== Cytoplasmic proteome of mouse Idh1/Npm1/Nras-mutant leukemic bone marrow cells on endothelial co-culture over a week with an Elovl1 inhibitor (rows 1–230 of 3232) ==

Bone marrow was taken from leukemic mice carrying Idh1 R132H, mutant Npm1 (Npm1c) and Nras G12D. It was pooled from several animals and grown on bone marrow endothelial cells. The cultures were treated with DMSO vehicle or 10 µM Compound 27 for 3, 5 or 7 days, and a cytoplasmic fraction was then isolated. Compound 27 inhibits Elovl1, the elongase that makes very long chain fatty acids for sphingolipids such as sphingomyelin; these lipids support lipid rafts, on which Nras-mutant leukemia cells depend.

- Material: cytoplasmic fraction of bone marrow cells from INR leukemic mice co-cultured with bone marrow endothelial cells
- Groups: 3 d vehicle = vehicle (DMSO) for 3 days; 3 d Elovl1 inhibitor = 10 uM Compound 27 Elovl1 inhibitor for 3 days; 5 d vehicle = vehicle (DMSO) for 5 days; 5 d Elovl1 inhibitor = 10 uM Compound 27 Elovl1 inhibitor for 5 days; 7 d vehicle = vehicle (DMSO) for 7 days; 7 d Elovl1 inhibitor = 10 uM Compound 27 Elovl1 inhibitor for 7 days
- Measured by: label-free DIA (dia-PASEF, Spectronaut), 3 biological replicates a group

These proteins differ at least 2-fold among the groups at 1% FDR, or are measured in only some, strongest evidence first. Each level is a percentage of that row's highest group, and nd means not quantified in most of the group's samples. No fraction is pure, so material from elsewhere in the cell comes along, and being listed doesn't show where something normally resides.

Gene,Protein name,3 d vehicle,3 d Elovl1 inhibitor,5 d vehicle,5 d Elovl1 inhibitor,7 d vehicle,7 d Elovl1 inhibitor
Il36g,Interleukin-36 gamma,1,1,20,23,100,47
Tgm2,Protein-glutamine gamma-glutamyltransferase 2,2,6,12,41,62,100
Lyz2,Lysozyme C-2,1,2,7,18,62,100
Cd14,Monocyte differentiation antigen CD14,2,7,6,62,28,100
Il1rn,Interleukin-1 receptor antagonist protein,2,6,6,35,27,100
Thbs1,Thrombospondin-1,nd,2,23,30,100,46
Ckb,Creatine kinase B-type,4,9,7,52,25,100
Mmp12,Macrophage metalloelastase,4,12,10,79,40,100
Arg1,Arginase-1,3,8,3,32,9,100
Gpnmb,Transmembrane glycoprotein NMB,3,7,6,25,28,100
Serpinb2,"Plasminogen activator inhibitor 2, macrophage",nd,4,14,45,57,100
Acod1,Cis-aconitate decarboxylase,nd,6,2,34,5,100
Mpeg1,Macrophage-expressed gene 1 protein,4,9,7,32,46,100
Stfa1,Stefin-1,nd,nd,2,6,78,100
Lilrb4a,Leukocyte immunoglobulin-like receptor subfamily B member 4A,4,25,12,78,42,100
Lgals3,Galectin-3,5,9,15,41,45,100
Dpep2,Dipeptidase 2,4,5,23,48,88,100
Stfa3,Stefin-3,2,2,8,22,44,100
Ca2,Carbonic anhydrase 2,6,9,5,41,11,100
Aoah,Acyloxyacyl hydrolase,5,9,20,35,55,100
Cybb,NADPH oxidase 2,4,11,19,55,59,100
Gda,Guanine deaminase,7,8,35,42,100,97
Ctss,Cathepsin S,5,6,12,26,36,100
Ssbp2,Single-stranded DNA-binding protein 2,100,65,48,23,17,6
Shtn1,Shootin-1,7,8,6,30,8,100
Mdc1,Mediator of DNA damage checkpoint protein 1,100,71,12,19,6,6
Etv6,Transcription factor ETV6,100,72,25,34,10,9
Plxna1,Plexin-A1,6,8,6,36,15,100
Wdr76,WD repeat-containing protein 76,100,89,35,24,14,7
Slfn1,Schlafen family member 1,5,13,13,54,41,100
Gas7,Growth arrest-specific protein 7,7,9,14,55,40,100
Hck,Tyrosine-protein kinase HCK,7,19,12,81,46,100
Pgam2,Phosphoglycerate mutase 2,4,5,12,23,45,100
Mki67,Proliferation marker protein Ki-67,100,81,52,28,21,8
Cyba,Cytochrome b-245 light chain,4,15,21,60,67,100
Saa3,Serum amyloid A-3 protein,nd,5,19,32,84,100
Nos2,"Nitric oxide synthase, inducible",nd,5,20,64,62,100
Slc7a8,Large neutral amino acids transporter small subunit 2,nd,13,4,52,34,100
Bank1,B-cell scaffold protein with ankyrin repeats,9,21,13,100,33,64
Timeless,Protein timeless homolog,100,81,55,32,24,11
Rgl1,Ral guanine nucleotide dissociation stimulator-like 1,9,17,11,65,39,100
Mmp13,Collagenase 3,nd,6,12,100,54,92
Hells,Lymphocyte-specific helicase,100,89,27,25,11,8
Kif11,Kinesin-like protein KIF11,100,87,42,34,21,12
Hpgds,Hematopoietic prostaglandin D synthase,7,42,9,96,6,100
Lipa,Lysosomal acid lipase/cholesteryl ester hydrolase,10,20,13,46,28,100
Fabp4,"Fatty acid-binding protein, adipocyte",6,10,16,56,28,100
Il1b,Interleukin-1 beta,nd,9,8,100,28,62
C3,Complement C3,10,18,27,94,100,94
Pld4,5'-3' exonuclease PLD4,9,16,30,58,73,100
Apobec1,C->U-editing enzyme APOBEC-1,10,15,16,41,42,100
Atf7,Cyclic AMP-dependent transcription factor ATF-7,100,84,31,38,11,11
Pik3r5,Phosphoinositide 3-kinase regulatory subunit 5,12,19,22,67,56,100
Pirb,Paired immunoglobulin-like receptor B,9,15,28,63,70,100
Pilrb2,Paired immunoglobulin-like type 2 receptor beta-2,9,18,11,52,33,100
Iigp1,Interferon-inducible GTPase 1,6,18,16,67,29,100
F13a1,Coagulation factor XIII A chain,17,12,56,32,100,49
Hpgd,15-hydroxyprostaglandin dehydrogenase [NAD(+)],99,26,100,22,84,11
Hjurp,Holliday junction recognition protein,100,84,48,37,17,11
Sirpa,Tyrosine-protein phosphatase non-receptor type substrate 1,10,17,25,67,53,100
Gpatch4,G patch domain-containing protein 4,100,86,49,30,24,11
Gtse1,G2 and S phase-expressed protein 1,89,100,46,33,17,11
Xdh,Xanthine dehydrogenase/oxidase,18,14,51,55,94,100
Arhgap22,Rho GTPase-activating protein 22,9,14,13,46,36,100
Anln,Anillin,100,95,48,40,21,11
Gbp2,Guanylate-binding protein 2,14,16,23,63,57,100
Lig1,DNA ligase 1,100,71,58,34,28,14
Csf1r,Macrophage colony-stimulating factor 1 receptor,8,17,27,73,68,100
Ska3,SKA complex subunit 3,91,100,42,42,14,7
Itgam,Integrin alpha-M,12,22,23,67,56,100
Ifit2,Interferon-induced protein with tetratricopeptide repeats 2,11,26,15,89,23,100
Card11,Caspase recruitment domain-containing protein 11,11,36,11,100,15,78
Hnrnpa2b1,Heterogeneous nuclear ribonucleoproteins A2/B1,88,100,35,51,15,12
S100a9,Protein S100-A9,71,50,18,5,100,12
Dkc1,H/ACA ribonucleoprotein complex subunit DKC1,98,100,54,53,21,13
Zbp1,Z-DNA-binding protein 1,13,23,31,85,78,100
Selenbp1,Methanethiol oxidase,14,12,48,35,100,80
Thy1,Thy-1 membrane glycoprotein,45,25,97,14,100,11
Nhp2,H/ACA ribonucleoprotein complex subunit 2,100,93,52,50,19,12
Prdx5,"Peroxiredoxin-5, mitochondrial",12,13,33,45,75,100
Fignl1,Fidgetin-like protein 1,94,100,42,39,22,10
Fam111a,Serine protease FAM111A,95,100,35,33,20,11
Gar1,H/ACA ribonucleoprotein complex subunit 1,100,88,52,52,19,12
Hp,Haptoglobin,11,14,54,72,100,43
Fth1,Ferritin heavy chain,14,28,35,83,75,100
Mrc1,Macrophage mannose receptor 1,8,10,13,30,42,100
Diaph3,Protein diaphanous homolog 3,100,97,47,39,30,12
Erg,Transcriptional regulator ERG,100,72,51,38,20,14
Fcer1g,High affinity immunoglobulin epsilon receptor subunit gamma,11,23,23,64,51,100
Prr14,Proline-rich protein 14,100,90,24,36,14,13
Il17rd,Interleukin-17 receptor D,5,6,12,17,58,100
Tipin,TIMELESS-interacting protein,100,79,54,31,25,11
Rxrb,Retinoic acid receptor RXR-beta,100,79,39,36,18,14
Tk1,"Thymidine kinase, cytosolic",100,98,46,53,22,6
Anxa5,Annexin A5,13,19,24,62,51,100
Wdhd1,WD repeat and HMG-box DNA-binding protein 1,100,77,67,39,37,15
Gtf2i,General transcription factor II-I,100,72,34,28,13,15
Fanci,Fanconi anemia group I protein homolog,100,73,63,33,31,14
Dusp3,Dual specificity protein phosphatase 3,15,22,26,59,52,100
Alcam,CD166 antigen,6,20,8,55,29,100
Pstpip2,Proline-serine-threonine phosphatase-interacting protein 2,16,19,42,68,100,83
Ikbke,Inhibitor of nuclear factor kappa-B kinase subunit epsilon,16,25,32,90,76,100
Il18,Interleukin-18,11,13,34,45,100,72
Lcn2,Neutrophil gelatinase-associated lipocalin,9,7,47,53,100,78
Esrra,Steroid hormone receptor ERR1,97,100,36,32,12,14
Psrc1,Proline/serine-rich coiled-coil protein 1,99,100,60,26,25,14
Hmox1,Heme oxygenase 1,15,23,30,62,65,100
Rab32,Ras-related protein Rab-32,17,19,41,52,100,89
Niban1,Protein Niban 1,17,21,30,64,85,100
Pdcd4,Programmed cell death protein 4,72,37,100,33,70,19
Gsn,Gelsolin,17,23,32,61,70,100
Hirip3,HIRA-interacting protein 3,100,84,66,44,34,16
Evl,Ena/VASP-like protein,14,18,20,59,47,100
Aldh3b1,Aldehyde dehydrogenase family 3 member B1,13,20,25,62,65,100
Cndp2,Cytosolic non-specific dipeptidase,18,23,32,60,63,100
Ttk,Dual specificity protein kinase TTK,100,82,53,42,22,15
Pola1,DNA polymerase alpha catalytic subunit,100,87,68,41,37,17
Relb,Transcription factor RelB,16,34,35,100,71,100
Smpdl3a,Cyclic GMP-AMP phosphodiesterase SMPDL3A,13,26,43,62,96,100
Chek1,Serine/threonine-protein kinase Chk1,100,89,38,39,23,15
Hpse,Heparanase,13,25,38,71,85,100
Ect2,Protein ECT2,100,97,58,37,23,15
Rsrc2,Arginine/serine-rich coiled-coil protein 2,100,89,90,59,32,19
Atf2,Cyclic AMP-dependent transcription factor ATF-2,100,72,28,38,12,11
Rap1gap2,Rap1 GTPase-activating protein 2,15,29,50,89,100,85
Pole,DNA polymerase epsilon catalytic subunit A,100,83,47,36,26,17
Cstb,Cystatin-B,16,19,36,53,71,100
Plin2,Perilipin-2,17,20,53,60,100,90
Rbl1,Retinoblastoma-like protein 1,100,88,43,43,24,16
Nhlrc3,NHL repeat-containing protein 3,13,23,28,54,59,100
Repin1,DNA-binding protein REPIN1,100,67,45,25,20,11
Dnmt1,DNA (cytosine-5)-methyltransferase 1,100,85,49,36,26,17
Hpf1,Histone PARylation factor 1,100,88,67,35,36,19
Psap,Prosaposin,14,26,32,62,87,100
Nfyb,Nuclear transcription factor Y subunit beta,100,96,48,43,17,16
Hmga2,High mobility group protein HMGI-C,77,100,23,38,8,34
Plekho2,Pleckstrin homology domain-containing family O member 2,17,22,27,54,62,100
Prkcb,Protein kinase C beta type,23,23,15,50,28,100
Nuf2,Kinetochore protein Nuf2,97,100,51,45,27,15
Nfam1,NFAT activation molecule 1,8,17,29,52,72,100
Renbp,N-acylglucosamine 2-epimerase,18,30,23,67,50,100
Itgb2,Integrin beta-2,15,23,30,60,57,100
Mocos,Molybdenum cofactor sulfurase,16,18,48,58,89,100
Lsp1,Lymphocyte-specific protein 1,16,15,29,39,75,100
Kifc1,Kinesin-like protein KIFC1,100,92,61,41,31,17
Basp1,Brain acid soluble protein 1,17,25,39,58,88,100
C9orf72,Guanine nucleotide exchange factor C9orf72 homolog,17,21,26,65,49,100
Rassf4,Ras association domain-containing protein 4,18,19,40,70,89,100
Kdm2a,Lysine-specific demethylase 2A,100,90,41,56,18,17
Senp6,Sentrin-specific protease 6,100,81,71,44,42,17
Spindoc,Spindlin interactor and repressor of chromatin-binding protein,100,84,35,29,17,11
Dnmt3a,DNA (cytosine-5)-methyltransferase 3A,85,100,23,30,12,14
Nasp,Nuclear autoantigenic sperm protein,100,72,58,33,33,18
Rrm2,Ribonucleoside-diphosphate reductase subunit M2,100,99,48,48,27,18
Cdca7,Cell division cycle-associated protein 7,84,100,10,20,25,17
Smarcc1,SWI/SNF complex subunit SMARCC1,100,94,25,30,14,15
Chchd2,Coiled-coil-helix-coiled-coil-helix domain-containing protein 2,100,80,58,48,17,8
Nop10,H/ACA ribonucleoprotein complex subunit 3,100,93,60,52,23,15
Ncapd3,Condensin-2 complex subunit D3,100,74,65,37,34,16
Ifrd2,Interferon-related developmental regulator 2,100,80,76,47,41,18
Ifit3,Interferon-induced protein with tetratricopeptide repeats 3,13,28,17,99,32,100
Tuba1c,Tubulin alpha-1C chain,<1,3,5,7,11,100
Bst1,ADP-ribosyl cyclase/cyclic ADP-ribose hydrolase 2,12,22,33,62,88,100
Rif1,Telomere-associated protein RIF1,100,84,48,30,24,14
Blvrb,Flavin reductase (NADPH),18,18,31,57,64,100
Slfn9,Schlafen family member 9,100,82,44,41,26,18
Hmmr,Hyaluronan mediated motility receptor,98,100,48,39,24,13
Rbm47,RNA-binding protein 47,17,21,40,66,74,100
Tex30,Testis-expressed protein 30,97,100,67,44,43,14
Pbk,Lymphokine-activated killer T-cell-originated protein kinase,100,94,56,44,34,18
Slbp,Histone RNA hairpin-binding protein,100,75,39,40,27,16
Kif17,Kinesin-like protein KIF17,100,45,80,13,31,nd
Traf1,TNF receptor-associated factor 1,12,34,23,100,41,65
Rin2,Ras and Rab interactor 2,15,23,37,76,84,100
Ctsz,Cathepsin Z,14,32,31,57,65,100
Sgo1,Shugoshin 1,89,100,20,22,11,13
Fosl2,Fos-related antigen 2,73,100,24,54,13,11
Kat7,Histone acetyltransferase KAT7,100,91,48,44,21,18
Itgax,Integrin alpha-X,13,31,13,63,33,100
Hrob,Homologous recombination OB-fold protein,100,79,54,35,23,10
Rnf169,E3 ubiquitin-protein ligase RNF169,100,69,73,34,33,15
Reps2,RalBP1-associated Eps domain-containing protein 2,12,15,16,45,44,100
Lcp2,Lymphocyte cytosolic protein 2,22,28,40,86,82,100
Tcf3,Transcription factor E2-alpha,100,76,27,33,13,9
Nadk,NAD kinase,21,41,36,100,84,79
Dut,Deoxyuridine 5'-triphosphate nucleotidohydrolase,100,98,73,53,35,18
Cd38,ADP-ribosyl cyclase/cyclic ADP-ribose hydrolase 1,13,16,19,55,50,100
Cd274,Programmed cell death 1 ligand 1,13,26,31,73,54,100
Clec4e,C-type lectin domain family 4 member E,9,23,21,75,31,100
Nagk,N-acetyl-D-glucosamine kinase,21,23,38,60,60,100
Arhgap24,Rho GTPase-activating protein 24,20,23,30,65,64,100
Ncapg2,Condensin-2 complex subunit G2,100,86,69,46,45,20
Capg,Macrophage-capping protein,21,24,36,65,72,100
Bub1b,Mitotic checkpoint serine/threonine-protein kinase BUB1 beta,100,97,46,50,26,18
Ctsb,Cathepsin B,15,28,28,68,71,100
Serpine1,Plasminogen activator inhibitor 1,11,20,14,74,22,100
Rps6ka2,Ribosomal protein S6 kinase alpha-2,62,26,100,27,85,19
Aif1,Allograft inflammatory factor 1,12,19,20,59,28,100
Kif2c,Kinesin-like protein KIF2C,100,84,70,46,35,18
Pi15,Peptidase inhibitor 15,14,20,17,42,20,100
Irf8,Interferon regulatory factor 8,100,79,63,43,19,18
Pbrm1,Protein polybromo-1,100,95,22,26,13,17
Prim1,DNA primase small subunit,100,76,69,39,38,20
Spc25,Kinetochore protein Spc25,100,89,54,48,24,16
Cyria,CYFIP-related Rac1 interactor A,21,22,37,73,88,100
Hat1,Histone acetyltransferase type B catalytic subunit,100,97,61,48,32,20
Parp2,Poly [ADP-ribose] polymerase 2,100,70,71,34,40,16
Cbx5,Chromobox protein homolog 5,89,100,40,40,24,18
Ptma,Prothymosin alpha,87,94,100,56,76,12
Fblim1,Filamin-binding LIM protein 1,14,24,21,53,50,100
Plekhg5,Pleckstrin homology domain-containing family G member 5,100,72,68,47,40,20
Irf5,Interferon regulatory factor 5,15,27,23,80,49,100
Dab2,Disabled homolog 2,19,32,18,70,31,100
Apobr,Apolipoprotein B receptor,19,22,32,55,99,100
Cd300ld3,CMRF35-like molecule 3,12,16,17,51,37,100
Gins3,DNA replication complex GINS protein PSF3,100,68,73,41,43,23
Clec6a,C-type lectin domain family 6 member A,6,11,10,60,58,100
Dnajc9,DnaJ homolog subfamily C member 9,100,79,68,44,39,23
Prim2,DNA primase large subunit,100,84,75,44,42,20
Cd300a,CMRF35-like molecule 8,14,25,32,63,54,100
Tpd52,Tumor protein D52,21,22,48,53,100,72
Glrx,Glutaredoxin-1,26,22,51,58,93,100
Tdp2,Tyrosyl-DNA phosphodiesterase 2,100,76,53,29,24,18
Tgfbi,Transforming growth factor-beta-induced protein ig-h3,17,20,38,38,100,58
Ddx11,ATP-dependent DNA helicase DDX11,100,67,53,30,37,17
Tp53bp1,TP53-binding protein 1,82,100,25,28,16,15
Plk1,Serine/threonine-protein kinase PLK1,90,100,48,51,26,17
Igfbp7,Insulin-like growth factor-binding protein 7,84,100,43,83,16,30
Bcor,BCL-6 corepressor,100,86,37,39,26,16
Hmgcs1,"Hydroxymethylglutaryl-CoA synthase, cytoplasmic",74,100,36,63,34,23

Macrophage and activated-myeloid proteins such as lysozyme (Lyz2), arginase-1, Mmp12, Cd14, Acod1 and cathepsin S rise with time in culture, far more with the Elovl1 inhibitor than with vehicle, and are highest in the 7-day inhibitor group. Chromatin and DNA-replication proteins such as Chaf1a, Mdc1, Wdr76 and Etv6 peak at day 3 and decline. These trends probably reflect a shift in the mix of cells toward mature macrophages, and fewer proliferating cells, more than regulation within each cell.